Protein phosphorylation sites in mouse Ba/F3 cells carrying FLT3-ITD in the juxtamembrane or tyrosine kinase domain, untreated or treated with cytarabine

Ba/F3 is a mouse pro-B cell line that is often engineered to express oncogenic kinases. Here it carries an internal tandem duplication (ITD) of FLT3, a receptor tyrosine kinase mutated in acute myeloid leukaemia, inserted either in the juxtamembrane domain (JMD) or in the first tyrosine kinase domain (TKD). The TKD insertion is associated with poorer response to chemotherapy. Cells were left untreated or given 20 µM cytarabine (Ara-C) for 24 h, and phosphopeptides were enriched from whole-cell lysates. Ara-C is a nucleoside analogue that is built into DNA, stalls replication and causes DNA damage.

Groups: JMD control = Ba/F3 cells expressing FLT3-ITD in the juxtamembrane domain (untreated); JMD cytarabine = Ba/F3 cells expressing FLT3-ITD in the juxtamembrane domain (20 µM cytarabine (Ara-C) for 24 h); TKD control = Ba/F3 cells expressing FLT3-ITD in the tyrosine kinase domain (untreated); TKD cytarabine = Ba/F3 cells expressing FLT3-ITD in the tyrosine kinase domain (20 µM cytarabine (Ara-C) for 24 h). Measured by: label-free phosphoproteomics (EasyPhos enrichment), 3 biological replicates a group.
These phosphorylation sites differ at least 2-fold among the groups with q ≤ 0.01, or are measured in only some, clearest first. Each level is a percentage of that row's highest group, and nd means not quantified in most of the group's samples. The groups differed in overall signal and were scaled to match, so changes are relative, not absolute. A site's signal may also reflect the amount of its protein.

gene,site,accession,JMD control,JMD cytarabine,TKD control,TKD cytarabine
Gtse1,S726,Q8R080,1,100,1,76
Srp72,S620,F8VQC1,1,21,100,21
Gins2,S182,Q9D600,2,100,5,61
Hist1h3b,S74,A0A1W2P768,100,nd,78,1
Pnn,S450,O35691,4,89,3,100
Bid,S78,P70444,2,98,4,100
Atf7ip,S501,Q7TT18,2,57,5,100
Lmnb1,S394,P14733,93,2,100,3
Pabpn1,S91,Q8CCS6,nd,100,3,79
Nsmce4a,S375,G3XA30,4,100,4,52
Psma1,S247,Q9R1P4,5,88,5,100
Hemgn,S379,Q9ERZ0,5,100,6,73
Nolc1,S312,E9Q5C9,100,5,90,7
Smc1a,S360,Q9CU62,nd,94,5,100
H2ax,S140,P27661,6,46,5,100
Hspa4,S816,Q61316,10,5,5,100
Ncapd2,S598,Q8K2Z4,5,92,9,100
Lmnb1,S392,P14733,94,4,100,5
Dek,S55,Q7TNV0,100,5,47,6
Hnrnpu,S58,Q8VEK3,6,85,8,100
H2ax,S137,P27661,4,50,5,100
Pafah1b2,S2,Q61206,nd,100,5,100
Ncl,S425,P09405,7,100,6,85
Nolc1,S394,E9Q5C9,79,5,100,7
Mcm6,S13,P97311,7,100,10,92
Srrm2,S1355,Q8BTI8,6,100,nd,86
Mcm6,S704,P97311,8,100,8,99
Myc,S179,P01108,81,5,100,nd
Rfc4,S29,Q99J62,5,61,nd,100
Snrpa,S121,Q62189,7,79,8,100
Flnb,S2478,Q80X90,10,100,5,64
Nsf,S472,P46460,4,91,nd,100
Tpx2,S121 and/or S125,A2APB8,100,7,90,nd
Pds5a,S1300,Q6A026,12,94,9,100
Eps15l1,S610,Q60902,9,100,9,71
Flna,S1084,Q8BTM8,100,9,80,10
Tpr,S2105,F6ZDS4,7,57,9,100
Mki67,S503,E9PVX6,100,6,91,19
Eef1d,S133,P57776,100,7,37,7
Mapk14,S2,P47811,9,94,11,100
Tut1,S655,Q8R3F9,100,13,69,8
Npm1,S252,Q61937,100,7,71,7
Gorasp2,T225,Q99JX3,6,100,9,68
Cbx3,S176,P23198,15,100,7,67
Kifap3,S60,P70188,8,78,nd,100
Usp36,S75,B1AQJ2,100,8,58,nd
Mki67,T3021,E9PVX6,100,10,61,11
Arhgap1,S51,Q5FWK3,9,62,14,100
Ube3a,S213,O08759,9,100,9,84
Tmpo,S384,Q61029,100,9,47,10
Gabpa,S309,Q00422,100,9,69,nd
Plk1,T210,Q07832,83,10,100,13
Irf3,S171,P70671,10,100,12,53
Mybbp1a,T1232,Q7TPV4,100,10,55,10
Nolc1,T600,E9Q5C9,100,11,64,12
Mki67,S498,E9PVX6,100,11,78,12
Nsun2,S592,Q1HFZ0,13,82,12,100
Rif1,S2208,Q6PR54,100,12,57,14
Brca1,S710,P48754,11,100,12,80
Nbeal2,T1855,Q6ZQA0,13,79,36,100
Epb4.1,S617,A2A842,100,14,79,21
Gmpr2,S347,Q99L27,13,100,17,72
Nup35,S73,Q8R4R6,96,15,100,16
Brca1,S717,P48754,15,100,17,92
Npm1,S139,Q61937,100,19,68,15
Mybbp1a,S1323,Q7TPV4,100,16,79,18
Mybbp1a,S1303,Q7TPV4,100,14,75,18
Sipa1l1,S1170,Q8C0T5,20,83,16,100
Twf1,S143,Q91YR1,20,100,16,81
Trrap,S775,Q80YV3,18,83,22,100
Nelfe,S51,P19426,18,100,22,94

Cytarabine raises phosphorylation of histone H2AX at S140 (the DNA-damage mark γH2AX, conventionally numbered S139) and at S137 in both FLT3-ITD backgrounds. Sites on replication proteins such as Gins2 and Mcm6, and on Gtse1, also rise, while mitotic-type sites on lamin B1 (S392, S394), Ki-67 and Nolc1 fall, consistent with cells held in S phase rather than entering mitosis. The cytarabine-treated TKD samples gave much weaker overall signal before normalization than the others, so values for that group may be less precise.